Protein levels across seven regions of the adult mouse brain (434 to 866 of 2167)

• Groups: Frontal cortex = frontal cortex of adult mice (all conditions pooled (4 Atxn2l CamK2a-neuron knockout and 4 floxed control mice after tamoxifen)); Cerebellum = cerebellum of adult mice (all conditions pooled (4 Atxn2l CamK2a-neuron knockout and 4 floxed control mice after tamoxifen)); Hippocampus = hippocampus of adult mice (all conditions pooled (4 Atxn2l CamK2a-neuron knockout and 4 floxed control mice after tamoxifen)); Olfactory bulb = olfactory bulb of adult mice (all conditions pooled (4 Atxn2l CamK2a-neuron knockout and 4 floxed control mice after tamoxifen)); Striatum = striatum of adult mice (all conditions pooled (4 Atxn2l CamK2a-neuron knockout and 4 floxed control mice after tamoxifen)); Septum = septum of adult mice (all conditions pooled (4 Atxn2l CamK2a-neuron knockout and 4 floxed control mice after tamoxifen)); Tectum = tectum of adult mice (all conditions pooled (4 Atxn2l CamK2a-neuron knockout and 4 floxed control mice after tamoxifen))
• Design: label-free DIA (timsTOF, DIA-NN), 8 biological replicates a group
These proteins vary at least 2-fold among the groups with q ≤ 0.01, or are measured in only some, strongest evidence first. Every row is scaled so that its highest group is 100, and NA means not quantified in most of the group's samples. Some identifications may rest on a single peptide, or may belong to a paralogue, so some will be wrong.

gene	description	organism	Frontal cortex	Cerebellum	Hippocampus	Olfactory bulb	Striatum	Septum	Tectum
MAP2			99	33	100	91	73	76	82
APPL2			41	100	48	44	42	45	41
KCNQ5			100	NA	74	74	46	39	29
PCSK1			46	19	48	58	94	69	100
CAPN5			72	33	100	38	77	92	60
ENPP2			18	26	14	13	21	100	24
LRBA			40	59	39	100	42	51	36
MAGI3			100	34	81	80	69	59	96
SEC14L1			50	50	50	100	35	37	33
LRP1B			100	34	87	72	68	58	66
SP2			23	100	21	38	23	31	26
SHC3			93	28	78	47	100	61	83
KCNA1			58	100	51	30	71	60	94
DLG4			100	37	95	53	64	58	49
CLDN11			28	36	38	25	100	93	84
CACNG2			52	100	29	21	32	18	39
GRIP1			78	24	100	86	53	53	59
DMTN			100	29	87	72	82	91	71
GRIA3			100	58	74	44	40	34	30
GLDC			75	42	100	99	40	86	31
SLC8A3			44	57	30	58	74	51	100
MAZ			29	100	34	60	31	32	28
RIMBP2			100	18	93	62	77	80	59
STX2			NA	28	15	100	35	35	33
LAMP5			71	16	34	78	100	46	94
CTBP2			23	100	47	49	30	50	33
RHOB			89	44	92	68	100	93	92
NTRK2			100	27	81	64	64	64	54
SLC25A25			45	100	40	49	58	42	99
ADGRB3			88	38	100	71	58	60	43
GRIA1			42	50	100	39	25	63	19
BTBD17			45	66	29	34	74	33	100
SLC8A2			100	36	87	48	81	70	50
C1QB			80	24	100	63	69	79	64
PGM2L1			89	43	100	49	75	83	56
HMGB3			28	17	17	100	34	30	29
KCNQ3			85	19	100	44	61	59	45
MPP2			93	65	64	100	40	49	36
MARK4			91	40	100	55	83	86	72
NAV1			79	30	100	97	66	68	59
BRINP1			100	32	100	75	71	72	57
UGDH			27	30	31	100	32	60	22
KCNJ10			20	64	23	72	67	35	100
PSD3			90	60	100	54	50	54	26
HPCA			47	20	100	26	37	66	22
RAC2			5	100	3	NA	NA	NA	NA
DPYSL5			41	37	48	76	100	76	86
SRGAP1			38	100	38	47	77	51	75
ADCY1			59	100	62	29	65	54	43
ABR			76	40	83	100	78	84	78
LRRC8C			86	35	76	59	73	100	68
GRM2			100	60	75	50	53	35	30
LRRTM2			89	18	91	47	100	87	71
ACTN4			96	55	72	100	53	63	44
CDH10			100	26	77	59	50	40	48
EEIG2			32	24	26	100	48	27	28
SORL1			53	100	50	40	37	42	48
KCNIP4			25	100	34	25	42	25	40
UBTF			45	100	41	77	38	39	38
ARHGAP39			63	31	100	42	45	82	37
BAIAP3			19	NA	10	18	76	53	100
TOP2A			38	100	38	68	34	34	30
GSTM2			42	37	54	36	73	100	80
PCBD1			31	24	32	29	100	44	85
RASGRF1			73	30	100	74	62	81	89
ABTB3			60	88	49	26	80	36	100
CACNG7			31	100	NA	32	34	24	39
ADGRL2			100	35	60	44	76	41	63
CDYL2			31	100	22	28	27	NA	24
ZNF281			63	77	66	100	37	38	31
PHIP			44	100	37	78	37	45	39
XKR6			46	100	38	29	72	52	97
MOG			37	43	42	25	83	100	72
NETO1			97	NA	100	64	51	38	28
NT5E			59	35	26	87	100	51	77
HAS1			61	16	60	36	61	100	66
GPR26			100	26	84	73	71	71	64
PCSK2			98	38	77	66	100	79	81
KCTD12			27	100	57	58	28	43	26
CBLN4			78	15	80	59	74	58	100
DDX21			35	100	36	65	38	43	41
NEFM			58	64	47	35	95	72	100
PCDH7			100	33	55	76	56	52	71
PREX2			47	100	58	42	45	53	33
VAMP8			23	100	29	37	27	51	37
RAP2A			100	32	90	70	91	78	73
OGA			100	44	87	84	89	84	74
Fam131a	Family with sequence similarity 131, member A	Cricetulus griseus	61	19	100	22	22	39	19
MCUB			23	13	72	100	40	84	25
BBS1			48	30	47	100	67	78	53
SGPL1			21	41	29	100	34	29	27
TRAF3			36	33	45	26	59	48	100
HAPLN2			40	77	30	32	72	61	100
ADARB1			37	100	34	65	45	30	66
ARPC5			52	30	100	39	51	90	34
WDR47			89	43	98	72	100	98	83
PTPRN2			55	31	60	51	77	62	100
GRIN2A			72	28	100	34	30	31	32
PMM1			95	35	100	57	99	95	80
PCP4			78	100	29	76	84	53	71
DIPK2A			40	100	28	63	39	47	41
ACAP2			91	38	100	71	79	90	50
SHROOM2			100	29	80	94	67	69	88
ADAM23			71	63	44	34	78	55	100
SQOR			31	100	37	34	50	85	58
HSPA12A			78	44	96	44	90	76	100
SPEG			93	28	100	51	55	61	36
COPS7B			85	39	95	100	79	77	66
KCTD8			48	100	36	37	66	32	94
KIAA1549L	UPF0606 protein KIAA1549L homolog isoform X2	Odocoileus virginianus	100	40	53	31	53	37	30
C1QL3			100	NA	75	52	45	34	27
CNTN2			48	100	29	25	52	43	76
AKT2			59	100	44	44	43	57	29
NEFL			60	81	46	36	98	76	100
CENPV			61	86	55	100	38	42	42
PRKAA2			92	22	100	46	61	52	44
CRYAB			43	47	37	32	79	86	100
ZNF385A	Zinc finger protein 385A	Capra hircus	32	100	31	45	47	28	55
LRRTM1			46	NA	100	30	95	54	64
SLITRK5			78	24	100	59	42	47	39
SRRT			52	100	49	60	39	43	43
MTCL1			74	100	34	48	37	33	39
FTO			40	100	37	46	39	39	57
ESRRG			28	100	29	69	55	24	54
GABRB2			60	100	41	49	46	30	69
LMO7			100	30	79	68	63	46	30
CAMKK1			90	34	100	47	63	68	78
LRRC4C			100	30	77	65	60	45	41
EFNB2			100	73	76	62	39	26	30
SORCS3			100	33	98	70	54	57	56
EFNB1			100	37	81	96	74	82	55
GNG13			28	52	27	100	17	19	23
SHPRH			47	100	38	53	36	32	37
CAB39L			20	33	21	25	30	100	35
ADSS1			47	69	36	44	70	68	100
FMOD			38	62	100	87	12	11	40
GMEB2			44	100	37	48	36	38	41
ASAP1			100	40	67	51	61	40	57
NOS1AP			53	100	94	70	36	51	31
MPP7			29	89	25	51	56	100	53
LRRC1			29	62	29	69	70	100	52
GAS2			49	27	45	51	61	57	100
CLIC4			39	77	45	59	94	100	88
CNTNAP1			55	78	69	37	74	82	100
GPRIN1			99	39	100	91	39	36	41
MYL4			96	NA	25	27	100	23	45
HEBP1			70	17	100	39	62	57	50
TMEFF2			73	33	93	66	96	100	89
RIPOR2			42	20	52	49	49	100	31
ENDOG			40	100	42	62	57	50	78
SP4			23	100	24	53	22	28	24
NPTX1			72	67	100	35	55	63	44
RBM7			25	100	25	59	26	36	23
SYN2			75	41	100	57	70	75	58
HCN4			39	25	20	100	96	29	99
FLOT2			83	40	87	48	100	87	95
PPP3R1			95	38	100	48	73	81	41
PRKCA			58	29	84	100	41	93	33
GALNT17			45	40	100	27	59	71	49
NRIP3			25	20	43	100	31	25	34
DOCK9			52	100	69	45	54	62	60
PACS1			100	45	99	74	98	88	86
CACNB4			75	100	50	36	51	38	49
STON2			49	31	73	66	84	100	66
RASAL2			100	40	67	75	57	61	47
SVIL			32	100	37	44	34	34	31
DOCK3			84	43	62	100	67	65	52
ITIH2			24	41	35	30	46	100	44
NFYB			34	100	39	65	39	48	37
TANC1			38	100	94	40	64	81	59
ACOT11			34	100	38	39	42	47	65
CDR2L			44	100	41	44	55	51	80
SMARCA5			42	100	43	60	45	51	47
PSD2			26	100	25	19	32	30	46
INA			71	96	54	36	94	87	100
BRPF1			33	100	34	54	29	34	36
PDE7B			45	21	13	100	56	24	29
TTPAL			78	24	84	100	71	69	53
MINK1			81	44	100	72	67	84	36
KIAA1217	KIAA1217	Monodon monoceros	100	36	85	48	83	41	60
OLFM2			100	20	49	32	68	36	66
SNTB1			44	32	50	100	65	63	68
PENK			43	20	14	38	100	33	39
DNMT1			43	100	34	90	38	34	39
RAC3			83	32	90	56	87	75	100
PYGM			41	100	46	43	50	41	93
TYRO3			100	33	63	59	52	63	39
DLG2			100	71	92	64	55	58	43
HCFC1			46	100	47	68	42	47	41
NCALD			98	33	88	51	89	100	58
RLBP1			57	37	71	100	47	48	34
CREB1			37	100	37	46	36	36	36
DCAKD			37	100	70	79	59	74	70
SLC6A4			45	10	51	54	80	49	100
EHD1			33	100	45	31	36	46	34
NTNG2			100	31	95	58	37	66	52
RHOG			43	52	38	40	92	92	100
ABI2			100	40	95	71	67	57	49
KCNB1			100	22	58	97	46	24	39
DEK			37	100	34	48	41	43	39
CSDC2			46	98	32	100	52	39	57
STRBP			69	100	54	65	43	40	55
ABCB9			69	38	30	38	99	52	100
CASQ2			49	100	29	50	27	18	30
RPRD2			46	100	42	66	40	45	44
PFAS			39	100	39	54	43	49	54
SYT1			100	45	99	83	86	74	65
ATL1			100	38	80	59	84	69	82
ADCY9			97	42	100	49	84	92	78
ANLN			46	50	37	24	91	100	87
PNCK			60	24	70	46	84	100	93
TRA2B			46	100	42	60	37	39	43
WBP11			30	100	31	45	32	35	31
CACNA1G			17	100	NA	NA	32	NA	22
SIK3			71	47	79	75	100	88	95
ZNF143			33	100	30	38	22	27	39
PPP1R16B			35	100	35	28	44	29	27
SV2B			75	42	100	59	56	51	36
RAB9B			61	34	75	49	100	83	95
ELAVL3			44	100	47	73	48	43	54
MOBP			23	33	35	21	100	90	71
GSS			37	100	52	50	61	66	62
PTPRG			77	33	100	86	54	61	63
EDIL3			56	40	57	42	100	85	98
IL1RAPL1			100	40	66	100	90	34	66
CNIH2			26	NA	100	22	31	47	NA
IGSF9B			100	67	59	41	75	28	75
REM2			50	23	67	44	100	67	41
PPP2R5C			88	47	100	65	89	78	70
ELMO1			63	60	40	62	95	75	100
CPNE7			32	NA	100	40	56	89	29
SH3KBP1			97	42	73	92	100	98	91
SYT5			100	24	76	66	77	59	79
ZNF148			56	100	61	82	38	44	38
AKAP2			22	100	35	32	73	43	66
BBS2			50	30	47	100	64	69	62
POLR2A			49	100	49	72	46	50	48
ASPH			43	100	43	49	38	48	42
BEND6			34	100	37	28	47	36	83
SYT9			33	100	22	39	43	28	48
SORCS1			100	23	47	47	72	63	57
KIAA0513	KIAA0513	Ficedula albicollis	78	84	57	100	45	46	45
ADCY2			100	42	91	74	52	56	65
ASPHD2			82	29	100	50	43	62	46
SLIT1			41	NA	100	30	48	93	51
IQSEC3			58	39	67	100	60	74	88
NUMA1			35	100	41	60	36	40	40
CUX1			58	100	37	76	48	46	46
NASP			38	100	38	71	35	47	37
RPH3A			90	91	71	41	100	71	97
ARHGEF6			30	32	100	54	31	71	48
SLIT2			33	49	30	22	30	100	30
RILPL1			100	34	98	55	49	63	59
PAK3			61	21	57	48	71	100	74
RGS6			84	54	35	51	62	34	100
MTSS2			37	100	44	45	41	40	50
MTA2			48	100	55	83	47	51	39
AHCYL2			39	100	61	64	73	95	90
NFYC			35	100	36	60	41	41	35
PAK5			100	39	54	39	66	44	40
GATAD2A			31	100	33	52	40	55	44
NRF1			22	100	27	46	28	36	27
ACIN1			46	100	45	71	38	49	45
TRIM9			100	46	93	80	75	68	53
ISOC1			28	66	24	100	67	81	86
MARK1			100	42	64	78	98	62	92
TTC9B			100	28	79	56	47	42	37
RGS17			100	39	78	66	98	64	83
TCERG1			56	100	55	74	47	49	52
FNBP1			39	100	41	41	54	56	75
PRELP			34	81	48	58	11	100	41
CD47			100	16	59	44	43	44	34
MAPK1			71	40	100	77	76	86	54
PHF20L1			59	100	62	74	34	44	NA
NLGN1			100	37	95	63	49	49	65
PLCH2			66	35	100	90	61	100	45
GABRB1			76	33	100	50	52	58	67
ANKRD63			72	NA	27	60	100	37	NA
LRRC8B			100	36	93	58	82	73	54
USP3			NA	100	NA	39	NA	28	NA
WDR70			49	100	41	61	45	43	46
LUC7L2			52	100	48	62	49	59	43
APEX1			46	81	46	100	43	49	36
ADAM11			60	82	100	38	60	83	55
TMSB4X			25	10	44	20	43	100	18
ABLIM1			60	100	45	31	39	39	35
CIRBP			44	85	38	100	51	56	60
GALNT13			34	100	24	41	63	56	40
ZBTB18			21	100	68	NA	NA	52	NA
MDGA1			45	32	89	100	55	79	59
BUD31			49	100	48	70	43	44	49
PRPF38A			40	100	53	71	47	60	39
SH3BGRL3			96	33	100	61	75	91	48
GRM8			74	33	52	54	100	51	89
SMARCC2			58	100	59	84	47	53	51
ZEB2			46	37	76	100	33	49	34
KAT7			32	100	34	58	36	46	38
KLF13			56	100	54	47	29	39	24
BCR			87	39	84	77	100	71	65
RGS20			100	28	50	49	68	39	36
SLITRK1			100	40	86	65	45	48	49
HNRNPA0			42	100	40	70	39	34	43
HMGB1			32	100	28	44	36	45	34
NDEL1			100	45	82	88	87	73	80
PIP4K2C			100	40	96	67	57	68	41
CAMK2N1			100	18	54	58	35	33	34
TJP2			54	100	49	48	74	82	87
LZTS3			100	32	70	48	44	39	29
KCNMA1			89	51	100	60	70	72	46
NCS1			77	42	100	54	92	96	75
EPB41L3			55	54	40	51	79	58	100
DOCK4			46	48	100	38	47	80	36
SLIT3			70	28	100	40	50	44	36
EEPD1			65	63	61	100	46	46	32
SERPINH1			28	71	40	51	46	100	45
ILKAP			50	100	52	68	44	50	53
PCDH17			65	35	71	100	78	76	80
APLP1			100	34	91	81	93	94	85
PLD3			69	20	82	60	73	100	48
SNW1			48	100	43	63	42	49	49
GLRB			31	29	27	27	39	29	100
G6PD			54	100	45	67	68	54	91
HSPA2			70	43	99	88	54	100	47
FBXO41			100	44	88	54	52	50	52
EPS15			45	100	39	47	53	65	60
TNIK			97	49	97	100	80	83	61
RBM39			51	100	46	61	43	44	46
ATP2B1			99	38	100	64	79	55	47
ARPP21			90	10	39	52	100	7	16
RAP1GAP			75	46	57	56	100	67	76
RBM14			53	100	52	69	42	43	49
ANO3			91	29	78	51	100	42	68
SRSF5			55	100	52	76	49	50	44
L1CAM			97	41	80	95	100	65	95
DOK6			81	24	100	52	NA	53	49
SLC38A1			21	100	27	NA	35	31	53
LAMB1			32	63	36	38	38	100	35
VEZF1			25	100	30	41	40	38	42
ABL2			75	38	100	91	72	82	59
GUCY1A1			73	37	34	100	79	36	64
SIPA1L3			36	45	100	35	33	50	31
GSTM3			71	39	91	61	89	100	73
SLC44A1			54	63	62	41	97	95	100
PDZD2			83	28	47	100	66	63	56
ACTR3B			92	32	100	58	63	58	35
CPNE8			63	32	65	76	55	100	37
RGS10			61	37	62	83	81	78	100
LUC7L3			50	100	41	61	38	45	44
INF2			100	29	53	85	88	51	52
AGO1			55	100	50	82	45	41	52
SIDT1			88	34	100	61	52	76	36
MAST3			100	NA	74	53	56	48	26
STAT5B			48	100	35	84	68	53	84
CHDH			29	44	30	30	38	100	56
SHISA4			100	36	83	59	100	62	85
CHN1			87	39	96	71	97	100	83
KCNH7			100	37	58	84	50	36	59
H4C16			39	100	36	56	39	47	42
TGFBI			18	33	22	22	15	100	32
LMNA			61	100	49	68	43	52	58
GUCY1B1			100	47	71	85	87	63	87
THRAP3			52	100	53	74	46	46	47
NCAM2			99	35	60	87	82	52	100
ALDH1A2			32	100	57	88	24	35	55
PEX5L			64	35	70	39	71	58	100
SLC30A1			74	32	100	68	91	78	69
LLGL1			45	100	50	46	82	79	84
ADGRB1			100	41	83	82	53	45	51
BAG3			32	100	45	40	46	51	52
MYH14			49	100	54	53	76	84	86
KIF5B			41	67	45	100	57	60	65
ARHGAP27			44	29	31	41	76	39	100
PRPF4B			54	100	52	62	48	52	49
GPD1			36	100	39	28	39	37	42
STIM1			54	100	48	50	67	64	60
EPB41L2			78	39	86	76	93	88	100
SMARCD1			63	78	65	100	47	52	41
OPRD1			69	NA	37	100	47	17	27
ZCRB1			45	100	37	66	45	31	37
CAMK1D			72	33	100	48	59	92	46
NRN1			100	30	87	35	41	41	28
ALPL			31	25	31	26	31	100	42
ZFPM2			NA	100	34	NA	NA	30	28
SMARCA4			41	54	45	100	38	52	37
JUP			47	100	40	67	58	50	54
BRK1			90	43	100	68	73	87	58
RYR2			94	55	100	55	45	71	41
TBPL1			46	100	48	72	44	59	35
CYRIA			100	42	98	94	86	65	49
CDK14			88	36	100	73	74	70	86
RASA3			46	86	49	100	49	59	56
USP39			53	100	53	76	45	49	48
PPP1R9B			87	50	100	73	67	75	54
SUPT5H			61	100	60	86	49	55	50
MT1F			38	98	58	61	97	100	72
PREPL			50	44	63	45	100	83	99
TCEA1			38	100	42	57	45	58	45
ZNF787			38	100	35	56	36	41	36
PNOC			30	NA	23	23	49	78	100
EXOC1			94	48	100	69	77	87	66
TGFA			34	47	44	45	100	75	58
RELN			39	100	55	68	31	22	47
ARHGEF2			100	30	95	72	58	65	36
ALCAM			100	35	73	89	83	62	75
PITPNC1			57	36	42	34	100	50	75
MAP6			88	45	64	83	100	98	94
STIM2			61	41	100	34	45	77	41
DGKD			94	43	100	86	51	51	48
GTF3C4			39	100	38	58	44	46	46
DNM3			69	75	49	53	84	58	100
CA7			23	100	22	24	NA	NA	25
ZMAT4			73	21	93	88	96	63	100
CLGN			NA	22	NA	100	NA	NA	NA
MSI2			41	100	40	80	63	67	64
DIP2B			69	100	50	52	69	48	81
SLITRK3			78	30	100	77	69	59	62
SCAI			86	100	93	47	75	67	67
MRGBP			40	100	35	70	39	51	45
CTCF			31	100	30	49	30	33	33
SF3A3			54	100	50	69	51	55	53
DDAH2			29	100	26	48	41	45	39
PPWD1			46	100	47	55	43	48	43
ASPA			43	41	34	47	80	86	100
MCTP1			100	91	78	81	62	62	40
DDX46			56	100	60	75	44	54	54
MYO5B			26	NA	36	36	28	100	24
THYN1			35	100	40	55	38	51	39
ARL15			87	37	100	72	55	68	44
SOWAHA			52	20	100	46	44	50	28
ANKRD34B			41	38	42	50	78	67	100
GLRA3			28	NA	29	21	35	24	100
RRAS2			76	33	100	68	57	85	52
CHAMP1			51	95	49	100	49	53	44